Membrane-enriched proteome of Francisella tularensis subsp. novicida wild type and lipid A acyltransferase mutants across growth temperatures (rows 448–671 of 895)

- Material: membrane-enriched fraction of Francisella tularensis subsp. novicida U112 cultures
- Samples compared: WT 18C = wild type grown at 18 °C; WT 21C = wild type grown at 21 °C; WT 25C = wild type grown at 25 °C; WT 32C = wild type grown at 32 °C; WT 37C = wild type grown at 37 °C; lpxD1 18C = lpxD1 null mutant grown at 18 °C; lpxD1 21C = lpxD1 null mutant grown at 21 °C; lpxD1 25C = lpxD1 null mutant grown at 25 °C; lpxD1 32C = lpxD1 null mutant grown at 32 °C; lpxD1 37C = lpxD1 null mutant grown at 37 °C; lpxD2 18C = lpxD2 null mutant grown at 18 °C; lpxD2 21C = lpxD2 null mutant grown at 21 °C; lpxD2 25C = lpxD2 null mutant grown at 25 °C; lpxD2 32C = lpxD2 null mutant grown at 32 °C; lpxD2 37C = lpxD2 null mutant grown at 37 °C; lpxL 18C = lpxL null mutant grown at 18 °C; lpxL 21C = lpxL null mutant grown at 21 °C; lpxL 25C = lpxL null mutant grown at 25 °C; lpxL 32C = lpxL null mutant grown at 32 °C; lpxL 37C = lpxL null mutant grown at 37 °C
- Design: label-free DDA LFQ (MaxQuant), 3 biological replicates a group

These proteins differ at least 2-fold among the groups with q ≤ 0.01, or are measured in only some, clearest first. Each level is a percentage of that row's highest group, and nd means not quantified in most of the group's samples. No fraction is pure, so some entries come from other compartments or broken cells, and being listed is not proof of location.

gene,protein,WT 18C,WT 21C,WT 25C,WT 32C,WT 37C,lpxD1 18C,lpxD1 21C,lpxD1 25C,lpxD1 32C,lpxD1 37C,lpxD2 18C,lpxD2 21C,lpxD2 25C,lpxD2 32C,lpxD2 37C,lpxL 18C,lpxL 21C,lpxL 25C,lpxL 32C,lpxL 37C
leuB,3-isopropylmalate dehydrogenase,59,29,45,73,52,69,73,43,24,27,100,45,46,98,67,64,44,nd,34,nd
FTN_1171,DUF403 domain-containing protein,21,20,26,25,50,20,34,25,nd,100,28,21,41,nd,78,31,26,23,53,78
glmS,Glutamine--fructose-6-phosphate aminotransferase [isomerizing],51,27,25,21,65,26,31,22,21,38,44,26,30,100,38,38,16,13,23,80
FTN_0334,Uncharacterized protein,84,68,31,89,59,75,68,47,58,nd,85,64,37,26,40,100,74,53,55,59
rph,Ribonuclease PH,50,40,47,40,30,61,65,69,48,100,34,55,43,59,83,30,31,19,44,35
FTN_0740,Uncharacterized protein,nd,nd,nd,nd,nd,68,47,50,83,nd,28,23,nd,100,nd,nd,nd,13,nd,nd
FTN_0404,Peptide-methionine (R)-S-oxide reductase,34,35,32,79,69,70,75,74,86,100,63,42,30,54,nd,45,42,24,36,60
holA,"DNA polymerase III, delta subunit",67,62,46,62,47,100,93,61,44,38,66,63,39,nd,39,66,58,35,31,nd
wbtG,"Glycosyl transferase, group 1",45,48,44,59,51,59,39,47,62,100,48,50,29,24,58,43,43,41,47,70
grxA,Glutaredoxin 1,24,14,31,nd,nd,19,27,47,32,nd,13,14,13,100,nd,14,10,nd,31,nd
uspA,Universal stress protein,56,54,38,62,42,100,79,87,88,87,66,57,34,44,64,37,46,38,40,44
rpsF,Small ribosomal subunit protein bS6,60,84,77,56,39,43,43,44,47,56,51,69,64,72,70,76,94,100,89,33
purH,Bifunctional purine biosynthesis protein PurH,47,32,28,nd,35,25,19,25,20,23,36,27,30,100,nd,60,26,31,20,40
FTN_1457,Uncharacterized protein,62,87,64,82,100,87,65,77,41,61,60,79,55,nd,100,49,62,49,26,54
FTN_1146,Aminotransferase,50,29,29,25,57,23,41,30,19,63,35,28,28,100,54,41,16,14,25,71
cphA,Cyanophycin synthetase,65,42,44,18,35,47,68,55,48,100,53,33,55,57,33,58,34,32,36,70
FTN_0918,Uncharacterized protein,55,59,56,65,26,44,64,49,98,nd,41,61,75,47,25,100,99,82,100,42
cls,Cardiolipin synthetase,100,77,63,36,25,45,38,51,48,49,67,82,42,25,39,67,59,57,46,29
msbA,Lipid A export ATP-binding/permease protein MsbA,100,75,57,53,49,65,51,73,65,40,55,65,54,24,27,64,49,61,53,41
gatC,Glu-tRNAGln amidotransferase C subunit,35,22,26,nd,nd,17,28,23,13,nd,24,25,32,100,nd,26,13,22,nd,50
sdaC,Serine permease,48,86,84,100,67,37,30,40,29,nd,62,93,58,52,74,62,81,88,79,71
ftsI,"Cell division protein, peptidoglycan synthetase (PBP)",32,41,59,42,47,67,73,98,61,30,42,37,100,29,30,46,43,72,39,31
kdsA,2-dehydro-3-deoxyphosphooctonate aldolase,62,35,39,22,31,25,32,25,22,26,39,34,41,100,nd,44,29,18,28,55
mutL,DNA mismatch repair protein MutL,17,35,30,nd,61,39,54,51,100,nd,39,39,32,43,nd,38,44,30,51,75
recA,Protein RecA,73,60,51,75,67,92,100,52,49,52,96,75,57,69,30,88,66,69,56,77
icd,Isocitrate dehydrogenase,38,23,22,16,45,37,43,29,18,100,38,24,21,98,71,31,17,14,21,56
FTN_1455,Uncharacterized protein,80,84,57,43,31,100,51,56,75,49,49,87,79,35,69,58,47,56,54,35
rbn,tRNA processing ribonuclease BN,62,62,38,49,nd,100,64,61,54,33,41,60,34,24,nd,50,41,48,36,46
FTN_0893,Uncharacterized protein,45,48,45,13,16,50,53,40,47,52,62,40,100,54,18,55,57,68,41,65
pgk,Phosphoglycerate kinase,80,44,48,33,77,25,51,51,45,48,71,44,42,100,67,64,25,14,32,72
FTN_1753,Rieske (2Fe-2S) domain protein,87,100,73,56,40,65,50,55,58,33,59,80,71,35,nd,81,95,80,64,44
FTN_1238,YecA family protein,23,21,23,nd,nd,nd,27,nd,44,nd,12,nd,57,68,nd,nd,nd,nd,100,nd
nuoL,"NADH dehydrogenase I, L subunit",nd,30,40,30,32,26,nd,23,27,nd,nd,nd,100,29,nd,nd,34,72,49,28
pgi,Glucose-6-phosphate isomerase,65,32,38,28,40,90,59,52,16,52,54,47,27,91,100,35,23,20,24,34
proS,Proline--tRNA ligase,48,32,29,17,34,11,21,15,22,59,39,20,71,100,38,36,16,24,55,60
gpmI,"2,3-bisphosphoglycerate-independent phosphoglycerate mutase",33,27,28,28,47,31,52,28,32,100,36,26,28,97,60,30,20,15,28,57
coaX,Type III pantothenate kinase,39,30,30,nd,nd,54,55,27,nd,62,34,24,27,100,nd,34,26,18,26,nd
sdhB,Succinate dehydrogenase iron-sulfur subunit,84,77,63,60,56,99,82,95,83,61,100,86,52,30,40,71,71,72,65,68
xerD,Tyrosine recombinase XerD,24,22,36,nd,nd,36,58,57,100,nd,27,41,40,26,nd,19,12,19,55,27
FTN_0930,Sulfotransferase domain-containing protein,32,33,28,24,38,18,25,16,18,nd,33,39,47,41,nd,36,41,31,33,100
FTN_0511,Shikimate 5-dehydrogenase,100,72,78,nd,nd,72,59,28,nd,nd,93,77,95,54,nd,82,71,55,45,42
rplR,Large ribosomal subunit protein uL18,65,79,60,19,26,37,42,38,61,40,63,58,69,44,24,69,66,81,100,19
lon,Lon protease,37,50,81,89,69,100,74,88,97,74,59,65,65,54,76,45,67,75,86,52
FTN_0976,ThiF family protein,60,81,36,42,46,100,81,90,69,60,65,43,44,48,32,48,67,67,41,31
FTN_1320,Uncharacterized protein,nd,nd,28,nd,nd,100,98,57,68,30,26,nd,20,37,nd,nd,24,27,19,nd
grpE,Protein GrpE,nd,26,nd,nd,nd,14,nd,nd,18,26,24,19,24,100,nd,19,nd,20,22,66
FTN_1392,Rhodanese-related sulfurtransferase,34,29,20,nd,nd,18,33,27,81,100,35,38,20,27,nd,52,49,17,34,44
FTN_0620,Major facilitator superfamily (MFS) transport protein,nd,nd,nd,nd,nd,nd,nd,14,100,nd,nd,nd,nd,nd,nd,nd,nd,nd,nd,nd
FTN_0588,Asparaginase,27,11,18,nd,11,17,31,15,24,24,13,9,16,100,nd,10,14,10,11,11
plsY,Glycerol-3-phosphate acyltransferase,28,43,51,100,74,53,54,64,40,82,52,39,71,48,82,36,47,71,49,69
rplQ,Large ribosomal subunit protein bL17,54,77,73,86,56,47,40,40,46,52,61,62,60,71,59,69,86,91,100,50
FTN_0449,Uncharacterized protein,57,65,84,25,27,57,90,100,100,53,31,55,80,34,44,61,77,44,67,42
map,Methionine aminopeptidase,48,68,62,31,51,42,62,59,100,24,53,60,67,75,28,48,63,65,67,33
glgX,Pullulanase,19,20,100,nd,nd,30,15,47,32,nd,36,21,61,52,nd,20,62,74,50,nd
FTN_0141,"ABC transporter, ATP-binding protein",77,70,60,32,35,31,43,62,100,59,47,58,63,31,32,72,60,59,75,77
ppiC,Peptidylprolyl isomerase,29,18,19,12,24,22,28,17,16,100,25,18,13,86,64,25,13,10,15,25
FTN_0504,Lysine decarboxylase,28,33,43,65,59,51,100,50,84,56,31,36,25,55,53,33,32,28,27,57
pyrD,Dihydroorotate oxidase,34,38,33,72,69,40,39,50,100,nd,40,38,38,26,nd,27,32,35,32,38
mutS,DNA mismatch repair protein MutS,48,37,83,65,64,57,67,91,47,77,68,47,64,64,100,39,39,31,36,52
FTN_1445,Uncharacterized protein,32,22,32,nd,42,26,48,38,46,nd,23,16,90,100,nd,27,14,25,29,34
FTN_1066,"Transporter-associated protein, HlyC/CorC family",40,56,48,90,100,64,69,98,53,99,56,57,66,63,76,35,47,42,34,79
ddl,D-alanine--D-alanine ligase,40,29,28,9,17,23,43,21,27,35,28,23,41,100,33,35,21,16,37,27
FTN_0128,Metabolite:H+ symporter (MHS) family protein,47,56,nd,nd,nd,79,49,65,100,nd,30,52,60,nd,nd,23,43,23,74,nd
atpF,ATP synthase subunit b,100,90,89,72,72,46,44,65,48,38,91,91,67,32,44,86,78,85,79,75
FTN_0308,Uncharacterized protein,70,70,67,88,72,99,79,82,66,49,73,76,67,42,68,100,82,76,63,69
prsA,Ribose-phosphate pyrophosphokinase,47,24,29,19,42,15,25,15,23,100,42,28,28,53,59,48,33,25,27,54
truB,tRNA pseudouridine synthase B,32,28,40,nd,nd,76,72,71,100,nd,38,37,58,35,nd,29,30,27,38,nd
gcvPB,Probable glycine dehydrogenase (decarboxylating) subunit 2,42,21,26,26,37,23,40,33,35,58,41,24,33,100,33,23,12,12,21,20
sucD,Succinate--CoA ligase,49,23,24,23,57,26,33,21,14,81,32,24,27,100,45,40,21,16,29,72
FTN_0744,Uncharacterized protein,70,82,66,70,52,82,72,100,71,62,70,76,57,24,56,59,66,63,44,59
FTN_1111,Mur ligase family protein,42,29,34,17,29,36,46,30,21,98,39,31,50,100,29,33,22,26,28,61
FTN_0921,Peptidyl-prolyl cis-trans isomerase,51,62,64,55,46,60,50,53,50,35,65,69,59,42,62,78,100,82,74,43
metN,Methionine import ATP-binding protein MetN,73,67,64,57,50,63,59,69,100,63,67,70,63,23,48,52,48,41,65,41
atpA,ATP synthase subunit alpha,100,90,70,74,62,44,39,54,53,51,83,81,59,32,49,80,73,67,68,68
FTN_1268,Uncharacterized protein,57,72,55,63,70,100,86,97,71,76,63,73,63,32,56,80,86,86,54,59
FTN_1371,Uncharacterized protein,73,58,55,44,33,55,61,83,100,29,50,60,56,25,22,48,45,44,48,38
FTN_0700,L-Ala-D/L-Glu epimerase,69,100,100,35,41,45,50,61,51,nd,63,80,86,71,nd,60,85,95,91,33
FTN_1385,Uncharacterized protein,45,72,53,31,22,46,55,71,87,nd,38,58,61,50,nd,60,93,65,100,74
aceE,Pyruvate dehydrogenase E1 component,41,56,64,48,47,35,67,72,100,67,57,56,59,55,43,44,66,62,84,60
alaS,Alanine--tRNA ligase,47,34,33,34,73,39,38,30,23,100,49,39,34,99,80,33,23,45,20,82
rplW,Large ribosomal subunit protein uL23,48,74,69,74,77,49,41,45,56,41,54,60,61,64,56,51,86,88,100,66
wbtF,NAD dependent epimerase,66,34,34,nd,49,55,42,36,38,100,40,23,42,79,80,32,16,13,40,67
FTN_1297,Uncharacterized protein,89,85,57,41,27,71,58,63,15,37,87,100,49,33,52,69,86,77,47,28
obg,GTPase Obg,58,66,64,54,39,100,79,61,58,47,64,72,47,43,41,48,53,49,47,33
pilQ,Type IV pili secretin component,42,59,55,79,78,43,44,55,40,64,52,55,64,34,92,64,88,100,58,63
FTN_1696,Uncharacterized protein,55,52,58,53,97,31,35,43,30,nd,58,55,57,57,69,54,51,62,43,100
FTN_0191,Polar amino acid uptake transporter,53,64,65,34,29,40,50,56,86,46,35,58,62,45,58,59,59,81,100,40
FTN_0990,"4Fe-4S ferredoxin, FAD dependent",97,100,68,76,58,93,66,68,59,70,79,83,55,31,54,72,89,72,62,60
FTN_0952,Prepilin-type N-terminal cleavage/methylation domain-containing protein,64,53,44,65,60,81,100,87,72,nd,56,53,56,31,nd,81,80,56,47,58
secB1,Protein-export protein SecB 1,100,58,46,nd,nd,35,67,46,30,nd,52,51,61,62,nd,55,38,17,28,nd
atpC,ATP synthase epsilon chain,92,100,77,86,81,44,46,65,69,59,72,95,63,34,60,71,85,73,86,74
FTN_0841,ThiJ/PfpI family protein,29,15,19,15,38,19,30,19,16,77,28,15,19,100,53,23,13,11,20,35
secB2,Protein-export protein SecB 2,82,55,52,46,72,33,68,56,34,70,59,55,67,100,34,46,24,33,36,44
dxs,1-deoxy-D-xylulose-5-phosphate synthase,39,56,40,86,100,40,35,35,40,56,55,60,36,34,79,33,47,32,50,69
pta,Phosphate acetyltransferase,38,28,30,nd,74,38,32,24,49,nd,31,23,46,100,nd,30,22,28,52,65
FTN_0874,Iron-sulfur cluster carrier protein,33,36,31,69,74,33,45,31,58,72,45,47,55,77,47,35,58,52,50,100
FTN_1230,Uncharacterized protein,40,59,54,100,83,48,41,44,45,81,64,66,40,64,82,47,71,63,66,58
pheT,Phenylalanine--tRNA ligase beta subunit,60,47,43,32,47,25,30,25,22,32,58,44,69,100,35,60,44,46,37,57
fimT,"Type IV pili, pilus assembly protein",80,75,57,53,46,79,73,58,37,nd,70,67,56,36,nd,100,77,70,53,52
leuA,2-isopropylmalate synthase,71,42,52,35,53,85,65,35,20,75,98,53,45,100,73,56,27,22,25,40
potF,Putrescine-binding periplasmic protein,69,66,79,47,66,54,73,80,89,15,51,64,78,37,24,90,79,100,82,53
FTN_1472,ADP/GDP-polyphosphate phosphotransferase,33,20,100,9,16,73,34,16,46,47,29,34,85,10,25,28,22,18,38,20
FTN_1028,Probable transcriptional regulatory protein FTN_1028,33,39,84,51,nd,22,35,60,80,73,29,44,72,65,nd,32,54,100,95,47
glpD,Glycerol-3-phosphate dehydrogenase,58,73,65,100,80,44,39,50,40,36,66,70,71,38,61,74,88,83,58,58
lepA,Elongation factor 4,43,53,61,100,81,63,62,53,49,63,54,71,51,70,89,54,95,84,77,80
FTN_0394,Heavy metal cation transport ATPase,82,65,74,77,76,71,82,100,82,43,51,73,69,32,45,47,41,47,49,51
FTN_0323,BolA family protein,nd,nd,22,19,40,23,nd,34,23,19,25,nd,nd,100,nd,nd,nd,nd,23,53
ileS,Isoleucine--tRNA ligase,50,48,57,37,37,22,33,22,36,77,38,44,48,100,55,54,58,36,71,63
pilF,"Type IV pili, pilus assembly protein",55,58,50,83,85,46,40,44,57,39,53,62,54,50,48,85,100,84,69,97
FTN_1617,"Two-component regulator, sensor histidine kinase",87,82,64,100,87,69,56,70,58,52,82,84,59,27,24,84,82,65,55,84
FTN_1609,Membrane fusion protein,55,50,46,76,57,100,62,68,59,29,52,45,45,33,37,64,56,56,44,42
glyS,Glycine--tRNA ligase beta subunit,55,32,35,41,77,28,37,28,28,86,60,35,48,100,33,51,25,31,44,94
FTN_0325,Uncharacterized protein,34,49,52,83,90,39,28,50,37,44,30,42,72,36,60,36,58,100,42,38
hemG,Protoporphyrinogen oxidase,40,68,55,100,51,68,71,88,63,77,49,50,54,48,94,36,60,74,80,34
FTN_0547,Probable Fe(2+)-trafficking protein,40,17,25,19,21,25,32,21,29,35,32,19,31,100,36,33,21,20,26,48
FTN_0788,Uncharacterized protein,34,45,56,29,21,91,100,52,61,30,59,55,58,20,33,44,43,54,44,31
pckA,Phosphoenolpyruvate carboxykinase (ATP),33,35,31,42,41,100,58,40,60,49,34,40,33,36,48,32,38,36,45,29
wbtD,"Glycosyl transferase, group 1",100,93,63,68,48,76,56,74,84,95,70,94,56,35,74,84,80,77,74,71
adk,Adenylate kinase,44,26,33,28,50,18,28,25,12,88,51,22,45,100,48,37,13,21,27,48
gcvPA,Probable glycine dehydrogenase (decarboxylating) subunit 1,19,11,19,15,19,11,18,17,26,16,16,16,24,100,nd,16,8,9,10,24
FTN_1449,Penicillin-binding protein activator LpoB,56,49,46,63,100,45,40,43,27,35,62,56,56,62,42,45,46,58,48,71
prmB,50S ribosomal protein L3 glutamine methyltransferase,100,76,85,85,61,48,41,44,34,73,92,89,87,75,99,68,64,74,38,60
FTN_0074,Putative membrane protein insertion efficiency factor,48,80,75,nd,nd,25,nd,33,nd,nd,42,67,70,41,nd,53,95,100,99,nd
FTN_0460,SCP2 domain-containing protein,88,100,69,44,39,89,71,89,87,53,83,79,81,40,34,73,78,67,52,44
FTN_0328,ATP-binding cassette (ABC) superfamily protein,64,61,95,nd,48,58,58,100,95,29,34,38,75,nd,nd,49,22,57,55,44
hslV,ATP-dependent protease subunit HslV,100,32,77,43,43,37,37,65,25,41,80,44,62,59,nd,47,34,39,66,65
FTN_1029,Glyoxalase,55,37,48,86,75,44,48,27,31,76,52,53,43,83,78,50,36,47,30,100
gtrB,Glycosyl transferase,58,54,46,53,50,39,48,63,100,27,42,42,36,33,27,40,36,39,49,59
FTN_1073,DNA/RNA endonuclease G,68,52,52,34,30,100,68,69,54,33,59,56,47,36,50,62,57,62,49,25
mraY,Phospho-N-acetylmuramoyl-pentapeptide-transferase,51,77,90,51,94,72,73,100,88,21,34,76,65,50,28,40,54,77,73,67
hemE,Uroporphyrinogen decarboxylase,46,29,41,27,31,44,44,45,31,40,39,25,48,100,32,48,15,17,36,35
acpP,Acyl carrier protein,71,58,44,55,88,45,47,44,27,44,56,52,40,90,62,81,60,40,39,100
FTN_0320,Uncharacterized protein,87,89,70,54,72,57,66,90,92,81,59,100,81,29,nd,71,93,63,66,60
FTN_0583,"Transcriptional regulator, LysR family",29,30,59,48,nd,100,61,59,79,41,34,27,29,38,47,26,23,25,46,nd
FTN_0745,Uncharacterized protein,43,53,55,59,58,99,81,83,100,85,54,56,46,59,77,48,60,73,66,62
proQ,RNA chaperone ProQ,62,69,73,35,30,53,59,52,81,45,60,76,56,47,48,84,79,83,100,35
mutM,Formamidopyrimidine-DNA glycosylase,40,32,39,75,89,64,71,50,72,83,41,40,39,45,100,53,48,45,49,70
dnaN,Beta sliding clamp,53,41,43,42,96,45,63,77,51,64,55,45,44,100,47,55,48,35,39,63
FTN_0934,Microcin J25-processing protein McjB C-terminal domain-containing protein,100,95,57,52,54,42,43,41,45,35,65,82,54,48,nd,92,75,60,87,54
FTN_0862,PAC domain-containing protein,37,31,29,52,47,33,34,43,29,100,63,46,29,32,38,28,31,28,28,65
hslR,Heat shock protein 15,53,57,56,54,43,82,97,85,81,38,72,69,56,44,nd,100,86,75,77,53
corA,Divalent inorganic cation transporter,81,78,59,88,75,84,69,93,100,39,62,63,70,40,67,57,44,49,67,55
rplD,Large ribosomal subunit protein uL4,47,52,53,48,51,28,27,38,64,43,49,49,63,78,61,52,68,78,100,43
FTN_0565,Uncharacterized protein,57,55,65,93,87,53,56,80,90,100,53,61,53,39,97,52,52,62,57,98
FTN_1018,Aldolase/adducin class II family protein,51,68,50,45,38,56,33,100,100,77,51,56,45,48,66,42,60,72,79,33
kdoH1,BNR/Asp-box repeat protein,71,77,96,76,50,97,69,78,88,67,76,69,97,36,74,83,56,100,82,44
udk,Uridine kinase,81,70,85,56,43,100,84,71,69,59,60,69,54,34,79,68,82,56,92,32
FTN_0463,Uncharacterized protein,84,100,73,80,68,34,36,60,54,51,96,76,52,31,39,97,94,83,71,81
FTN_0094,"Transcriptional regulator, LysR family",27,25,27,42,35,69,78,64,100,55,50,34,39,nd,35,32,35,25,43,34
FTN_0829,Conserved hypothetical membrane protein,28,40,51,60,35,45,44,65,53,39,34,34,45,20,100,30,48,48,41,46
cynT,Carbonic anhydrase,41,31,20,22,22,89,78,23,22,82,51,37,36,100,29,29,31,26,21,23
talA,Transaldolase,24,15,18,nd,29,nd,18,nd,nd,59,22,19,20,100,37,22,nd,nd,18,53
rpmD,Large ribosomal subunit protein uL30,53,73,77,85,65,45,36,41,44,62,65,60,66,77,78,71,82,92,100,60
FTN_0752,Core domain-containing protein,56,25,41,nd,nd,39,41,39,40,nd,30,32,45,100,nd,37,20,27,54,nd
yhbG,"ABC transporter, ATP-binding protein",87,96,63,48,43,76,89,85,100,73,86,96,67,40,46,78,81,84,80,59
cmk,Cytidylate kinase,35,32,54,53,55,29,37,29,nd,82,40,31,38,76,100,35,32,44,23,81
fkpB,Peptidyl-prolyl cis-trans isomerase,25,19,28,40,44,25,36,34,18,50,37,24,36,100,46,22,22,21,19,57
FTN_1398,Acetyltransferase,43,49,45,100,76,35,35,43,64,70,40,51,33,31,50,35,42,44,45,63
FTN_0777,Uncharacterized protein,63,69,63,44,28,60,78,63,86,68,38,71,69,43,50,82,67,100,90,53
sucC,Succinate--CoA ligase [ADP-forming] subunit beta,38,24,29,20,51,17,27,27,17,90,30,22,29,100,63,34,23,21,31,92
parE,DNA topoisomerase 4 subunit B,43,62,62,67,61,88,84,78,100,86,53,59,55,60,77,48,59,63,60,52
FTN_0521,Uncharacterized protein,nd,nd,nd,nd,nd,nd,12,22,100,nd,nd,nd,15,nd,nd,nd,nd,nd,nd,nd
FTN_0143,Monovalent cation:proton antiporter,54,65,52,100,78,47,41,49,80,56,47,61,41,28,74,41,50,64,41,60
fabF,3-oxoacyl-[acyl-carrier-protein] synthase 2,30,27,48,22,44,19,28,32,43,52,24,31,50,100,30,35,21,67,58,51
minD,Site-determining protein,66,54,66,46,44,100,89,67,45,49,72,70,66,65,37,63,75,57,35,58
glnA,Glutamine synthetase,38,26,32,21,35,36,60,35,52,38,31,31,44,100,18,30,16,13,25,34
FTN_0089,Allophanate hydrolase subunit 2,27,17,44,nd,48,100,75,38,nd,nd,31,27,35,nd,nd,nd,nd,nd,nd,52
greA,Transcription elongation factor GreA,36,31,25,31,58,33,36,25,15,100,40,27,24,96,94,36,27,22,25,65
apaH,"Bis(5-nucleosyl)-tetraphosphatase, symmetrical",33,40,31,39,30,98,80,53,100,59,36,42,40,48,35,30,40,41,67,30
hisS,Histidine--tRNA ligase,39,36,37,41,44,100,66,53,44,43,53,45,34,47,47,43,58,41,49,31
aceF,Acetyltransferase component of pyruvate dehydrogenase complex,53,69,83,62,55,42,78,87,100,85,69,67,67,65,65,59,88,80,90,66
FTN_1618,Uncharacterized protein,51,58,58,66,56,90,76,100,79,95,39,68,56,48,57,45,54,55,63,60
coq7,3-demethoxyubiquinol 3-hydroxylase,88,89,64,69,64,90,89,70,100,64,66,56,53,40,42,52,63,34,60,63
FTN_0671,Lipoprotein LPP20-like domain-containing protein,51,48,56,74,79,41,60,94,75,nd,34,37,53,nd,87,33,56,58,54,100
upp,Uracil phosphoribosyltransferase,45,28,64,16,40,21,35,44,24,29,31,38,100,58,25,31,27,29,24,63
hslU,ATP-dependent protease ATPase subunit HslU,71,82,45,69,74,75,65,65,37,100,98,79,34,57,54,57,57,45,33,65
pilN,Type IV pili associated protein,62,73,59,86,82,47,49,52,47,42,53,61,55,43,52,92,100,92,76,87
FTN_1240,BolA family protein,51,53,51,nd,32,100,69,65,53,nd,38,45,67,47,nd,45,57,33,36,29
hemC,Porphobilinogen deaminase,41,38,29,100,94,26,20,21,39,30,27,24,90,59,nd,36,34,31,nd,89
FTN_1265,Peptidoglycan hydrolase,53,54,58,83,81,100,87,77,88,56,61,62,68,30,80,71,67,68,55,73
glnS,Glutamine--tRNA ligase,73,44,48,39,42,31,nd,nd,47,58,26,28,38,100,51,40,30,30,56,35
fbaA,"Fructose-1,6-bisphosphate aldolase",54,29,31,22,38,18,28,23,19,56,40,34,34,100,34,41,18,15,22,33
nudH,RNA pyrophosphohydrolase,32,33,nd,nd,nd,nd,59,nd,100,nd,nd,nd,nd,nd,nd,28,nd,26,61,nd
pilB,Type IV pili ATPase,65,63,93,73,100,36,46,47,53,60,56,56,70,74,68,58,71,67,74,92
cysN,Sulfate adenylyltransferase subunit 1,40,37,49,76,81,49,78,51,41,38,50,51,42,59,21,41,51,65,65,100
tmk,Thymidylate kinase,52,52,50,76,69,100,58,29,nd,38,74,50,59,79,45,56,59,71,47,65
pilO,Type IV pili glycosylation protein,79,62,56,78,54,50,48,62,61,47,63,65,65,31,39,100,73,72,73,75
pyrG,CTP synthase,32,32,40,27,44,28,30,21,23,38,37,24,41,100,49,31,32,25,52,49
FTN_0977,Uncharacterized protein,21,46,43,nd,35,32,75,61,100,nd,25,26,44,28,nd,33,47,23,34,38
gcvT,Aminomethyltransferase,19,12,14,nd,19,26,57,23,22,100,16,14,20,69,41,11,nd,43,15,nd
FTN_1217,ATP-binding cassette (ABC) superfamily protein,94,75,85,56,60,79,93,89,96,68,75,96,75,29,100,74,85,67,69,55
FTN_0973,Peroxiredoxin of the AhpC/TSA family,51,28,35,26,27,21,32,27,44,100,35,28,33,79,70,37,21,17,25,37
pilP,Type IV pili periplasmic component,76,82,69,93,82,57,59,60,52,55,78,68,57,36,75,98,100,87,66,80
FTN_0911,Glycosyl hydrolases family 31 protein,42,33,34,36,51,66,100,44,36,67,31,21,22,51,44,40,27,18,21,43
lolA,Outer-membrane lipoprotein carrier protein,100,70,79,nd,nd,29,68,64,77,nd,57,53,76,45,nd,37,25,27,44,nd
FTN_1192,Chitin-binding protein,62,41,nd,nd,nd,45,32,29,20,nd,76,39,33,34,100,48,33,26,52,nd
FTN_0856,Thioredoxin,70,60,45,38,66,96,80,63,25,98,81,48,72,100,46,62,64,35,24,63
pyrH,Uridylate kinase,71,27,34,nd,60,33,29,26,27,52,48,30,27,100,nd,51,26,18,30,56
pepA,Probable cytosol aminopeptidase,43,38,31,23,18,25,40,24,22,29,32,20,55,100,35,36,36,23,39,21
ssb,Single-stranded DNA-binding protein,32,18,30,nd,nd,23,19,32,100,44,22,nd,40,28,nd,17,15,nd,19,nd
glk,Glucose kinase (Glucokinase),42,38,26,nd,50,54,50,37,59,100,56,41,31,54,nd,39,25,30,60,66
nrdA,Ribonucleoside-diphosphate reductase,82,65,58,31,49,58,67,48,59,100,63,53,72,92,31,55,31,35,37,61
FTN_1735,Uncharacterized protein,41,52,68,59,79,43,31,39,33,52,64,58,91,35,85,54,52,85,60,100
eriC,Cl-:H+ antiporter,57,48,74,83,91,62,68,100,76,54,46,51,60,48,62,47,34,61,70,88
tolC,"Outer membrane efflux protein, tolC",59,43,56,99,100,68,58,44,42,47,60,48,55,61,93,48,57,73,50,73
rsfS,Ribosomal silencing factor RsfS,48,63,52,38,33,100,65,71,65,72,70,67,47,53,58,48,68,60,57,38
FTN_1693,ATP-binding cassette (ABC) superfamily protein,66,100,78,75,44,52,45,64,51,42,48,73,68,24,49,58,70,70,53,53
FTN_1064,"PhoH family protein, putative ATPase",55,68,54,54,56,100,81,73,99,77,88,73,42,53,43,68,68,71,76,47
nadA,Quinolinate synthase,44,31,44,52,82,45,61,83,44,75,44,47,40,100,66,33,25,52,40,58
FTN_1372,Uncharacterized protein,53,47,49,92,96,100,69,86,77,59,59,61,51,37,96,58,57,65,51,84
FTN_1216,Uncharacterized protein,37,35,37,89,76,43,55,72,100,65,43,48,45,63,75,29,43,64,50,74
FTN_0086,Metabolite:H+ symporter (MHS) family protein,34,45,67,nd,37,55,55,90,100,nd,40,38,75,30,nd,30,30,56,69,nd
FTN_0139,Uncharacterized protein,86,100,89,41,66,95,55,27,66,28,55,95,80,75,50,77,87,44,95,48
FTN_1643,Glutaredoxin,61,38,60,27,48,39,60,34,100,nd,33,33,65,20,nd,49,25,22,99,31
dnaA,Chromosomal replication initiator protein DnaA,60,77,84,57,54,81,82,71,100,34,61,71,78,67,34,57,76,78,75,46
serS,Serine--tRNA ligase,40,26,27,18,44,21,30,22,29,82,31,29,28,100,60,34,16,15,23,43
gyrA,DNA gyrase subunit A,39,50,51,62,59,100,73,73,81,62,47,54,41,60,50,43,47,59,56,39
FTN_1535,Short chain dehydrogenase,100,45,80,38,39,31,22,79,56,47,60,28,53,32,55,93,57,98,65,46
FTN_0718,Membrane fusion protein,78,66,59,78,67,100,68,66,43,32,72,66,67,37,51,83,75,71,66,57
FTN_0923,Uncharacterized protein,33,42,31,65,90,88,60,43,47,100,57,70,nd,60,92,nd,nd,nd,57,53
FTN_0658,Uncharacterized protein,61,83,48,75,84,63,86,73,92,70,39,77,65,36,74,100,94,59,80,79
FTN_1708,ATP-binding cassette (ABC) superfamily protein,71,64,92,48,46,69,71,96,56,46,53,33,100,30,nd,43,49,52,52,40
sucB,Dihydrolipoyllysine-residue succinyltransferase component of 2-oxoglutarate dehydrogenase complex,35,41,51,50,70,36,76,72,100,78,52,47,53,73,53,36,46,34,69,77
miaB,tRNA-2-methylthio-N(6)-dimethylallyladenosine synthase,63,43,61,33,58,33,46,31,30,28,72,67,59,100,25,65,42,47,58,90